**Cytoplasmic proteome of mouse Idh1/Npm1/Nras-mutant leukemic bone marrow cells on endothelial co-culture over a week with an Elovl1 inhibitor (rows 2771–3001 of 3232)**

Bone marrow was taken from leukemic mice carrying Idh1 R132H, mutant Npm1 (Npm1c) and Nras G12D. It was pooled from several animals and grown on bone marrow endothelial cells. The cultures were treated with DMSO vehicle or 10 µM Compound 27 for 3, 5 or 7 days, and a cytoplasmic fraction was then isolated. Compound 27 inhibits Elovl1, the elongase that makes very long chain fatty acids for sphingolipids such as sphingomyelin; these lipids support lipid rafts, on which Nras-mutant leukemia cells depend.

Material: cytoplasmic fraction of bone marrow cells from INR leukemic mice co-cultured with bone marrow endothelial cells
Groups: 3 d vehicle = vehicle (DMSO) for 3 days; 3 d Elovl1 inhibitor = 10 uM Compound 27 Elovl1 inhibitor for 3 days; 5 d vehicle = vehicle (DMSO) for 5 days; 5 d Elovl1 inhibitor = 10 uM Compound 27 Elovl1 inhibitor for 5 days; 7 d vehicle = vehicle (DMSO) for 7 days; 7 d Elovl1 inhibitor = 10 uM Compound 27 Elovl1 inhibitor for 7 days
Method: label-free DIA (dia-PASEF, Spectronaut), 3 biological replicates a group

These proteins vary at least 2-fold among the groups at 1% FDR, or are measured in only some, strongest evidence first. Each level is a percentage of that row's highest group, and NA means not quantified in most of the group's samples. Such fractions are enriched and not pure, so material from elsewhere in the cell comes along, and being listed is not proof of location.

| gene name | name | 3 d vehicle | 3 d Elovl1 inhibitor | 5 d vehicle | 5 d Elovl1 inhibitor | 7 d vehicle | 7 d Elovl1 inhibitor |
| --- | --- | --- | --- | --- | --- | --- | --- |
| Znf318 | Zinc finger protein 318 | 100 | 80 | 88 | 59 | 58 | 47 |
| Ncoa5 | Nuclear receptor coactivator 5 | 81 | 100 | 44 | 45 | 47 | 60 |
| Chd9 | Chromodomain-helicase-DNA-binding protein 9 | 100 | 80 | 65 | 56 | 48 | 42 |
| Brd1 | Bromodomain-containing protein 1 | 93 | 100 | 45 | 51 | NA | NA |
| Nfkbil1 | NF-kappa-B inhibitor-like protein 1 | 100 | 68 | 59 | 45 | 55 | 41 |
| Kif18b | Kinesin-like protein KIF18B | 99 | 100 | 74 | 64 | 46 | NA |
| Nol7 | U3 small nucleolar RNA-associated protein NOL7 | 100 | 56 | 81 | 55 | 54 | 39 |
| Dhrs1 | Dehydrogenase/reductase SDR family member 1 | 34 | 53 | 41 | 69 | 58 | 100 |
| Mob3c | MOB kinase activator 3C | 52 | 60 | 49 | 100 | 79 | 100 |
| Spice1 | Spindle and centriole-associated protein 1 | 100 | 83 | 94 | 67 | 58 | 44 |
| Ptgs1 | Prostaglandin G/H synthase 1 | 41 | 100 | 31 | 94 | 39 | 89 |
| Ark2n | Protein ARK2N | 100 | 71 | 90 | 56 | 59 | 46 |
| H1-1 | Histone H1.1 | 100 | 84 | 72 | 55 | 42 | 48 |
| Ice1 | Little elongation complex subunit 1 | 97 | 100 | 62 | 46 | 43 | 36 |
| Zc3h8 | Zinc finger CCCH domain-containing protein 8 | 100 | 81 | 93 | 48 | 72 | 46 |
| Fancg | Fanconi anemia group G protein homolog | 100 | 82 | 85 | 60 | 59 | 49 |
| Ubac2 | Ubiquitin-associated domain-containing protein 2 | 62 | 100 | 41 | 64 | 33 | 78 |
| Zfp809 | Zinc finger protein 809 | 100 | 76 | 55 | 48 | 46 | 44 |
| Acadm | Medium-chain specific acyl-CoA dehydrogenase, mitochondrial | 67 | 100 | 50 | 53 | 34 | 94 |
| Os9 | Protein OS-9 | 40 | 82 | 38 | 65 | 41 | 100 |
| Abcb10 | ATP-binding cassette sub-family B member 10, mitochondrial | 39 | 52 | 59 | 68 | 87 | 100 |
| Atf7ip | Activating transcription factor 7-interacting protein 1 | 100 | 75 | 76 | 52 | 64 | 50 |
| Aifm1 | Apoptosis-inducing factor 1, mitochondrial | 36 | 75 | 35 | 48 | 29 | 100 |
| Tsc22d4 | TSC22 domain family protein 4 | 64 | 49 | 81 | 75 | 100 | 80 |
| Gnaq | Guanine nucleotide-binding protein G(q) subunit alpha | 51 | 52 | 50 | 71 | 59 | 100 |
| Mtch2 | Mitochondrial carrier homolog 2 | 28 | 81 | 32 | 43 | 31 | 100 |
| Hsd17b8 | (3R)-3-hydroxyacyl-CoA dehydrogenase | 70 | 100 | 68 | 59 | 35 | 71 |
| Vldlr | Very low-density lipoprotein receptor | 68 | 100 | 76 | 82 | 44 | 72 |
| Fam76b | Protein FAM76B | 84 | 67 | 84 | 46 | 100 | 66 |
| Atpaf2 | ATP synthase mitochondrial F1 complex assembly factor 2 | 67 | 84 | 100 | 77 | 38 | 52 |
| Ndufaf2 | NADH dehydrogenase [ubiquinone] 1 alpha subcomplex assembly factor 2 | 51 | 100 | 28 | 69 | 40 | 85 |
| Antxr2 | Anthrax toxin receptor 2 | 53 | 62 | 50 | 98 | 69 | 100 |
| Dhrs7 | Dehydrogenase/reductase SDR family member 7 | 40 | 49 | 51 | 46 | 65 | 100 |
| Rrad | GTP-binding protein RAD | 59 | 59 | 48 | 100 | 53 | 86 |
| Lyve1 | Lymphatic vessel endothelial hyaluronic acid receptor 1 | 42 | 100 | 69 | 98 | 60 | 81 |
| Dmwd | Dystrophia myotonica WD repeat-containing protein | 100 | 77 | 35 | 52 | 34 | 43 |
| Sec61a1 | Protein transport protein Sec61 subunit alpha isoform 1 | 33 | 70 | 33 | 49 | 29 | 100 |
| Itgb4 | Integrin beta-4 | 71 | 100 | 55 | 94 | 45 | 79 |
| Lias | Lipoyl synthase, mitochondrial | 61 | 76 | 100 | 73 | 41 | 49 |
| Tent2 | Poly(A) RNA polymerase GLD2 | 92 | 74 | 67 | 43 | 100 | 65 |
| Bclaf1 | Bcl-2-associated transcription factor 1 | 100 | 87 | 97 | 62 | 71 | 50 |
| Tcp11l1 | T-complex protein 11-like protein 1 | 39 | 41 | 56 | 82 | 74 | 100 |
| Ostc | Oligosaccharyltransferase complex subunit OSTC | 41 | 77 | 32 | 56 | 36 | 100 |
| Sfmbt1 | Scm-like with four MBT domains protein 1 | 100 | 91 | 64 | 58 | 45 | 56 |
| Etfb | Electron transfer flavoprotein subunit beta | 72 | 100 | 59 | 54 | 38 | 74 |
| Bcl9l | B-cell CLL/lymphoma 9-like protein | 100 | 100 | 69 | 86 | 49 | 58 |
| Tmed5 | Transmembrane emp24 domain-containing protein 5 | 77 | 95 | 41 | 96 | 48 | 100 |
| Tmed2 | Transmembrane emp24 domain-containing protein 2 | 54 | 59 | 46 | 77 | 63 | 100 |
| Med28 | Mediator of RNA polymerase II transcription subunit 28 | 92 | 100 | 70 | 57 | 72 | 42 |
| Phf2 | Lysine-specific demethylase PHF2 | 100 | 88 | 77 | 60 | 52 | 49 |
| Lemd3 | Inner nuclear membrane protein Man1 | 41 | 55 | 50 | 57 | 66 | 100 |
| Tm9sf2 | Transmembrane 9 superfamily member 2 | 46 | 67 | 69 | 78 | 88 | 100 |
| Clptm1 | Putative lipid scramblase CLPTM1 | 48 | 100 | 40 | 72 | 38 | 97 |
| Cfp | Properdin | 45 | 81 | 70 | 95 | 100 | 98 |
| Crat | Carnitine O-acetyltransferase | 74 | 83 | 100 | 59 | 37 | 55 |
| Pptc7 | Protein phosphatase PTC7 homolog | 32 | 61 | NA | NA | 100 | NA |
| Stom | Stomatin | 49 | 55 | 68 | 81 | 97 | 100 |
| Ripor1 | Rho family-interacting cell polarization regulator 1 | 100 | 63 | 62 | 50 | 49 | 43 |
| Yes1 | Tyrosine-protein kinase Yes | 41 | 68 | 50 | 100 | 67 | 94 |
| Cep68 | Centrosomal protein of 68 kDa | 100 | 92 | 38 | 57 | NA | NA |
| D1Pas1 | Putative ATP-dependent RNA helicase Pl10 | 47 | 100 | 53 | 52 | 36 | 45 |
| Mecr | Enoyl-[acyl-carrier-protein] reductase, mitochondrial | 86 | 100 | 87 | 73 | 41 | 59 |
| Dpy30 | Protein dpy-30 homolog | 100 | 67 | 73 | 44 | 59 | 44 |
| Rbbp6 | E3 ubiquitin-protein ligase RBBP6 | 100 | 86 | 88 | 58 | 74 | 48 |
| Serpinc1 | Antithrombin-III | 55 | 42 | 86 | 100 | 74 | 89 |
| Erf | ETS domain-containing transcription factor ERF | 65 | 64 | 39 | 66 | 61 | 100 |
| Gkap1 | G kinase-anchoring protein 1 | 80 | 100 | 75 | 64 | 47 | 50 |
| Phax | Phosphorylated adapter RNA export protein | 100 | 77 | 73 | 56 | 60 | 48 |
| Sdhb | Succinate dehydrogenase [ubiquinone] iron-sulfur subunit, mitochondrial | 35 | 73 | 48 | 64 | 34 | 100 |
| Apbb2 | Amyloid beta precursor protein binding family B member 2 | 60 | 72 | 34 | 100 | 37 | 71 |
| Pik3ip1 | Phosphoinositide-3-kinase-interacting protein 1 | 86 | 67 | 100 | 59 | 85 | 34 |
| Plpp1 | Phospholipid phosphatase 1 | 55 | 100 | 34 | 79 | 47 | 61 |
| Rbis | Ribosomal biogenesis factor | 100 | 97 | 59 | 69 | 57 | 44 |
| Mrps26 | Small ribosomal subunit protein mS26 | 85 | 100 | 85 | 77 | 37 | 86 |
| Tmx1 | Thioredoxin-related transmembrane protein 1 | 32 | 67 | 38 | 63 | 34 | 100 |
| Xaf1 | XIAP-associated factor 1 | 56 | 68 | 37 | 100 | 49 | 74 |
| Cdkn1c | Cyclin-dependent kinase inhibitor 1C | NA | NA | NA | 41 | NA | 100 |
| Naa40 | N-alpha-acetyltransferase 40 | 50 | 100 | 44 | 85 | 39 | 53 |
| Por | NADPH--cytochrome P450 reductase | 56 | 92 | 44 | 73 | 46 | 100 |
| Tcerg1 | Transcription elongation regulator 1 | 100 | 75 | 80 | 47 | 74 | 49 |
| Glce | D-glucuronyl C5-epimerase | 42 | 51 | 61 | 79 | 76 | 100 |
| Nfic | Nuclear factor 1 C-type | 100 | 95 | 56 | 58 | 40 | 60 |
| Idh3g | Isocitrate dehydrogenase [NAD] subunit gamma 1, mitochondrial | 79 | 100 | 93 | 51 | 33 | 59 |
| Acaa2 | 3-ketoacyl-CoA thiolase, mitochondrial | 49 | 65 | 100 | 84 | 51 | 58 |
| Mpdu1 | Mannose-P-dolichol utilization defect 1 protein | 44 | 100 | 39 | 80 | 38 | 97 |
| Mrtfb | Myocardin-related transcription factor B | 52 | 45 | 69 | 86 | 90 | 100 |
| Cers6 | Ceramide synthase 6 | 34 | 42 | 41 | 40 | 56 | 100 |
| Ssr4 | Translocon-associated protein subunit delta | 32 | 68 | 37 | 54 | 33 | 100 |
| Taco1 | Translational activator of cytochrome c oxidase 1 | 79 | 100 | 74 | 53 | 35 | 60 |
| Cox10 | Protoheme IX farnesyltransferase, mitochondrial | 88 | 58 | 39 | 41 | NA | 100 |
| Cflar | CASP8 and FADD-like apoptosis regulator | 54 | 46 | 65 | 85 | 100 | 99 |
| Ccr2 | C-C chemokine receptor type 2 | 55 | 32 | 77 | 46 | 100 | 81 |
| Ndufb5 | NADH dehydrogenase [ubiquinone] 1 beta subcomplex subunit 5, mitochondrial | 35 | 100 | 35 | 57 | 36 | 90 |
| Rhbdd2 | Rhomboid domain-containing protein 2 | 68 | 100 | 46 | 81 | 40 | 73 |
| Dpm1 | Dolichol-phosphate mannosyltransferase subunit 1 | 40 | 95 | 42 | 67 | 41 | 100 |
| Syf2 | Pre-mRNA-splicing factor SYF2 | 100 | 94 | 94 | 75 | 69 | 48 |
| Cbx6 | Chromobox protein homolog 6 | 100 | 89 | 46 | 52 | 31 | NA |
| F10 | Coagulation factor X | NA | 38 | 43 | 73 | 100 | 75 |
| Rpn2 | Dolichyl-diphosphooligosaccharide--protein glycosyltransferase subunit 2 | 31 | 100 | 34 | 63 | 35 | 84 |
| Pias1 | E3 SUMO-protein ligase PIAS1 | 100 | 83 | 82 | 63 | 60 | 48 |
| Dennd11 | DENN domain-containing protein 11 | 72 | 46 | 79 | 50 | 100 | 49 |
| Ndufa13 | NADH dehydrogenase [ubiquinone] 1 alpha subcomplex subunit 13 | 55 | 100 | 48 | 77 | 33 | 99 |
| Camlg | Guided entry of tail-anchored proteins factor CAMLG | 41 | 74 | 48 | 77 | 54 | 100 |
| Ccdc47 | PAT complex subunit CCDC47 | 49 | 100 | 35 | 80 | 50 | 97 |
| Ldhb | L-lactate dehydrogenase B chain | 100 | 89 | 61 | 52 | 47 | 50 |
| Erlin1 | Erlin-1 | 34 | 73 | 35 | 58 | 37 | 100 |
| Itga8 | Integrin alpha-8 | 53 | 63 | 49 | 91 | 89 | 100 |
| H3c2 | Histone H3.2 | 45 | 44 | 48 | 59 | 44 | 100 |
| Derl1 | Derlin-1 | 51 | 69 | 45 | 60 | 51 | 100 |
| Tgfbr2 | TGF-beta receptor type-2 | 62 | 93 | 45 | 98 | 76 | 100 |
| Cds2 | Phosphatidate cytidylyltransferase 2 | 56 | 100 | 34 | 85 | 36 | 82 |
| Arhgap32 | Rho GTPase-activating protein 32 | 62 | 53 | 49 | 71 | 84 | 100 |
| Pcca | Propionyl-CoA carboxylase alpha chain, mitochondrial | 52 | 67 | 100 | 83 | 47 | 50 |
| Mia2 | Melanoma inhibitory activity protein 2 | 36 | 57 | 42 | 60 | 71 | 100 |
| Ndufb11 | NADH dehydrogenase [ubiquinone] 1 beta subcomplex subunit 11, mitochondrial | 37 | 88 | 34 | 55 | 49 | 100 |
| Pigk | GPI-anchor transamidase | 32 | 64 | 39 | 50 | 36 | 100 |
| Diras2 | GTP-binding protein Di-Ras2 | 100 | 44 | 93 | NA | 57 | NA |
| Serpini1 | Neuroserpin | 55 | 36 | 44 | 68 | 45 | 100 |
| Map7 | Ensconsin | 100 | 81 | 91 | 62 | 86 | 46 |
| Eeig1 | Early estrogen-induced gene 1 protein | 48 | 38 | 61 | 51 | 100 | 87 |
| Pycr1 | Pyrroline-5-carboxylate reductase 1, mitochondrial | 50 | 44 | 100 | 40 | 43 | 41 |
| Aff3 | AF4/FMR2 family member 3 | 100 | 88 | 75 | 44 | 46 | 75 |
| Armcx2 | Armadillo repeat-containing X-linked protein 2 | 56 | 93 | 60 | 100 | 46 | 89 |
| Rap1a | Ras-related protein Rap-1A | 46 | 54 | 71 | 83 | 87 | 100 |
| Nup210 | Nuclear pore membrane glycoprotein 210 | 32 | 81 | 33 | 64 | 37 | 100 |
| Pgs1 | CDP-diacylglycerol--glycerol-3-phosphate 3-phosphatidyltransferase, mitochondrial | 33 | 56 | 45 | 48 | 40 | 100 |
| Bcl9 | B-cell CLL/lymphoma 9 protein | 100 | 78 | 86 | 60 | 58 | 50 |
| Zfp36 | mRNA decay activator protein ZFP36 | 49 | 56 | 69 | 90 | 100 | 77 |
| Atp5f1e | ATP synthase F(1) complex subunit epsilon, mitochondrial | 38 | 73 | 62 | 55 | 39 | 100 |
| Hspa12b | Heat shock 70 kDa protein 12B | 80 | 100 | 55 | 67 | 41 | 58 |
| Tceanc | Transcription elongation factor A N-terminal and central domain-containing protein | 100 | 79 | 99 | 68 | 80 | 47 |
| Selenot | Thioredoxin reductase-like selenoprotein T | 39 | 100 | 36 | 70 | 37 | 69 |
| Bicra | BRD4-interacting chromatin-remodeling complex-associated protein | 100 | 86 | 51 | 40 | 52 | 43 |
| S100a16 | Protein S100-A16 | 66 | 100 | 66 | 64 | 34 | 44 |
| Ndst1 | Bifunctional heparan sulfate N-deacetylase/N-sulfotransferase 1 | 46 | 62 | 47 | 87 | 62 | 100 |
| Mrpl24 | Large ribosomal subunit protein uL24m | 70 | 100 | 58 | 53 | 33 | 76 |
| Lmnb1 | Lamin-B1 | 74 | 100 | 65 | 59 | 37 | 100 |
| Rexo4 | RNA exonuclease 4 | 72 | 67 | 100 | 42 | 73 | 46 |
| Canx | Calnexin | 38 | 94 | 40 | 69 | 35 | 100 |
| Faf2 | FAS-associated factor 2 | 47 | 82 | 41 | 82 | 60 | 100 |
| Ece1 | Endothelin-converting enzyme 1 | 66 | 100 | 60 | 77 | 43 | 57 |
| Fars2 | Phenylalanine--tRNA ligase, mitochondrial | 71 | 100 | 72 | 44 | 35 | 54 |
| Kdm7a | Lysine-specific demethylase 7A | 50 | 50 | 78 | 39 | 100 | 68 |
| Rsc1a1 | Regulatory solute carrier protein family 1 member 1 | 62 | 50 | 92 | 66 | 100 | 73 |
| Bicral | BRD4-interacting chromatin-remodeling complex-associated protein-like | 100 | 72 | 44 | 44 | 35 | 49 |
| Hsdl1 | Inactive hydroxysteroid dehydrogenase-like protein 1 | 39 | 75 | 40 | 43 | 63 | 100 |
| Pmpcb | Mitochondrial-processing peptidase subunit beta | 72 | 94 | 100 | 78 | 42 | 75 |
| Harbi1 | Putative nuclease HARBI1 | 100 | 72 | 77 | 33 | 91 | NA |
| Irf2 | Interferon regulatory factor 2 | 100 | 68 | 62 | 56 | 39 | 51 |
| Tmco1 | Calcium load-activated calcium channel | 41 | 67 | 37 | 37 | 46 | 100 |
| Cdc42bpb | Serine/threonine-protein kinase MRCK beta | 54 | 70 | 44 | 84 | 54 | 100 |
| E2f1 | Transcription factor E2F1 | 100 | 98 | NA | 34 | 69 | NA |
| Ca13 | Carbonic anhydrase 13 | 58 | 54 | 50 | 76 | 36 | 100 |
| Ppif | Peptidyl-prolyl cis-trans isomerase F, mitochondrial | 44 | 67 | 82 | 100 | 69 | 64 |
| Tmed9 | Transmembrane emp24 domain-containing protein 9 | 64 | 95 | 45 | 78 | 72 | 100 |
| Erlin2 | Erlin-2 | 38 | 88 | 36 | 69 | 39 | 100 |
| Dynll1 | Dynein light chain 1, cytoplasmic | 48 | 49 | 53 | 64 | 66 | 100 |
| Spred1 | Sprouty-related, EVH1 domain-containing protein 1 | 39 | 50 | 57 | 65 | 71 | 100 |
| Micu1 | Calcium uptake protein 1, mitochondrial | 89 | 100 | 55 | 70 | 48 | 80 |
| Snu13 | NHP2-like protein 1 | 100 | 81 | 64 | 47 | 55 | 44 |
| Ktn1 | Kinectin | 55 | 82 | 58 | 100 | 48 | 97 |
| Lmo4 | LIM domain transcription factor LMO4 | 100 | 79 | 85 | 67 | 61 | 49 |
| Q922C1 | Uncharacterized protein C19orf44 homolog | 44 | 43 | 48 | 56 | 58 | 100 |
| Stab1 | Stabilin-1 | 52 | 100 | 52 | 72 | 44 | 83 |
| Sp110 | Sp110 nuclear body protein | 100 | 88 | 80 | 58 | 49 | 54 |
| Fastkd1 | FAST kinase domain-containing protein 1, mitochondrial | 43 | 44 | 36 | 48 | 55 | 100 |
| Arl6ip5 | PRA1 family protein 3 | 81 | 100 | 67 | 82 | 49 | 58 |
| Eci2 | Enoyl-CoA delta isomerase 2 | 75 | 81 | 100 | 56 | 37 | 70 |
| Tmed10 | Transmembrane emp24 domain-containing protein 10 | 71 | 90 | 50 | 85 | 73 | 100 |
| Mfn1 | Mitofusin-1 | 46 | 65 | 41 | 77 | 73 | 100 |
| Zcchc4 | rRNA N(6)-adenosine-methyltransferase ZCCHC4 | 100 | 77 | 97 | 66 | 76 | 50 |
| Swt1 | Transcriptional protein SWT1 | 100 | 90 | 83 | 58 | 37 | NA |
| Ermp1 | Endoplasmic reticulum metallopeptidase 1 | 45 | 86 | 36 | 50 | 40 | 100 |
| Kat6a | Histone acetyltransferase KAT6A | 97 | 100 | 68 | 47 | 50 | 52 |
| Tmem43 | Transmembrane protein 43 | 38 | 75 | 39 | 53 | 41 | 100 |
| Fdft1 | Squalene synthase | 66 | 100 | 55 | 60 | 43 | 52 |
| Pcgf5 | Polycomb group RING finger protein 5 | 100 | 77 | 67 | 45 | 37 | 53 |
| Hdhd3 | Haloacid dehalogenase-like hydrolase domain-containing protein 3 | 66 | 100 | 68 | 69 | 44 | 57 |
| Lbr | Delta(14)-sterol reductase LBR | 35 | 79 | 38 | 46 | 36 | 100 |
| Tnc | Tenascin | 49 | 64 | 54 | 85 | 83 | 100 |
| Zc3h10 | Zinc finger CCCH domain-containing protein 10 | 100 | 78 | 79 | 57 | 63 | 38 |
| Acp5 | Tartrate-resistant acid phosphatase type 5 | 34 | 58 | NA | 74 | 42 | 100 |
| Hdac9 | Histone deacetylase 9 | 85 | 100 | NA | 43 | NA | NA |
| Fbxl15 | F-box/LRR-repeat protein 15 | 54 | 42 | 59 | 73 | 67 | 100 |
| Rit1 | GTP-binding protein Rit1 | 45 | 55 | 60 | 78 | 74 | 100 |
| Dhcr7 | 7-dehydrocholesterol reductase | 47 | 90 | 54 | 53 | 49 | 100 |
| Ednrb | Endothelin receptor type B | 42 | 100 | 42 | 50 | 40 | 47 |
| Nedd8 | Ubiquitin-like protein NEDD8 | 45 | 43 | 68 | 65 | 78 | 100 |
| Sacm1l | Phosphatidylinositol-3-phosphatase SAC1 | 63 | 100 | 45 | 76 | 53 | 100 |
| Myl1 | Myosin light chain 1/3, skeletal muscle isoform | 49 | 46 | 61 | 81 | 82 | 100 |
| Crebbp | Histone lysine acetyltransferase CREBBP | 73 | 43 | 100 | 48 | 88 | 50 |
| Pccb | Propionyl-CoA carboxylase beta chain, mitochondrial | 57 | 73 | 100 | 86 | 49 | 53 |
| Ttc14 | Tetratricopeptide repeat protein 14 | 100 | 71 | 50 | 51 | 39 | 39 |
| Ndufaf4 | NADH dehydrogenase [ubiquinone] 1 alpha subcomplex assembly factor 4 | 42 | 38 | 54 | 78 | NA | 100 |
| Znf574 | Zinc finger protein 574 | 100 | 78 | 55 | 50 | 46 | 39 |
| Ptges2 | Prostaglandin E synthase 2 | 65 | 100 | 43 | 64 | 66 | 85 |
| Gtf2h2 | General transcription factor IIH subunit 2 | 94 | 100 | 63 | 66 | 50 | 56 |
| Rhot2 | Mitochondrial Rho GTPase 2 | 41 | 69 | 50 | 36 | 67 | 100 |
| Agpat3 | 1-acyl-sn-glycerol-3-phosphate acyltransferase gamma | 63 | 97 | 54 | 77 | 42 | 100 |
| Cramp1 | Protein cramped-like | 85 | 92 | 100 | 71 | 49 | NA |
| Itm2c | Integral membrane protein 2C | 59 | 98 | 50 | 100 | 50 | 72 |
| Colgalt1 | Procollagen galactosyltransferase 1 | 49 | 97 | 49 | 83 | 41 | 100 |
| Xylt2 | Xylosyltransferase 2 | NA | NA | 33 | 63 | NA | 100 |
| Lsm5 | U6 snRNA-associated Sm-like protein LSm5 | 100 | 65 | 70 | 47 | 70 | 54 |
| Hsd3b7 | 3 beta-hydroxysteroid dehydrogenase type 7 | 63 | 91 | 39 | 91 | 39 | 100 |
| Ipcef1 | Interactor protein for cytohesin exchange factors 1 | 100 | 75 | 81 | 50 | 58 | 45 |
| Kctd7 | BTB/POZ domain-containing protein KCTD7 | 45 | 37 | 64 | 84 | 100 | 58 |
| Dapk2 | Death-associated protein kinase 2 | 42 | 60 | 61 | 85 | 58 | 100 |
| Gpaa1 | GPI-anchor transamidase component GPAA1 | 42 | 73 | 41 | 59 | 78 | 100 |
| Dhrs7b | Dehydrogenase/reductase SDR family member 7B | 52 | 75 | 43 | 66 | 54 | 100 |
| Clk4 | Dual specificity protein kinase CLK4 | 77 | 78 | 68 | NA | 34 | 100 |
| Gnptab | N-acetylglucosamine-1-phosphotransferase subunits alpha/beta | 58 | 55 | 46 | 63 | 60 | 100 |
| Ormdl1 | ORM1-like protein 1 | 65 | 100 | 40 | 59 | 36 | 75 |
| Ca8 | Carbonic anhydrase-related protein | 71 | 100 | 50 | 77 | 39 | 41 |
| Zbtb7a | Zinc finger and BTB domain-containing protein 7A | 87 | 100 | 56 | 91 | 45 | 48 |
| Gon7 | EKC/KEOPS complex subunit GON7 | 100 | 45 | 100 | 52 | 100 | 80 |
| Poldip2 | Polymerase delta-interacting protein 2 | 54 | 100 | 73 | 64 | 34 | 77 |
| Gstt1 | Glutathione S-transferase theta-1 | 56 | 48 | 62 | 83 | 94 | 100 |
| Pdk3 | [Pyruvate dehydrogenase (acetyl-transferring)] kinase isozyme 3, mitochondrial | 79 | 88 | 100 | 59 | 43 | 86 |
| Chst14 | Carbohydrate sulfotransferase 14 | 48 | 47 | 71 | 80 | 100 | 97 |
| Uaca | Uveal autoantigen with coiled-coil domains and ankyrin repeats | 95 | 100 | 50 | 93 | 62 | 88 |
| Adgrl2 | Adhesion G protein-coupled receptor L2 | 50 | 71 | 44 | 100 | 55 | 91 |
| Recql5 | ATP-dependent DNA helicase Q5 | 100 | 76 | 94 | 57 | 60 | 48 |
| Ncoa4 | Nuclear receptor coactivator 4 | 47 | 100 | 55 | 85 | 54 | 75 |
| Syngr1 | Synaptogyrin-1 | 44 | 50 | 49 | 50 | 51 | 100 |
| Col8a1 | Collagen alpha-1(VIII) chain | 52 | 51 | 40 | 79 | 51 | 100 |
| Plp2 | Proteolipid protein 2 | 49 | 51 | 57 | 61 | 83 | 100 |
| Tusc2 | Tumor suppressor candidate 2 | 71 | 73 | 39 | 84 | 63 | 100 |
| Gstm6 | Glutathione S-transferase Mu 6 | 56 | 40 | 100 | 75 | 87 | 70 |
| Gapdhs | Glyceraldehyde-3-phosphate dehydrogenase, testis-specific | 58 | 59 | 84 | 100 | 91 | 43 |
| Brwd1 | Bromodomain and WD repeat-containing protein 1 | 99 | 100 | 67 | 67 | 41 | 47 |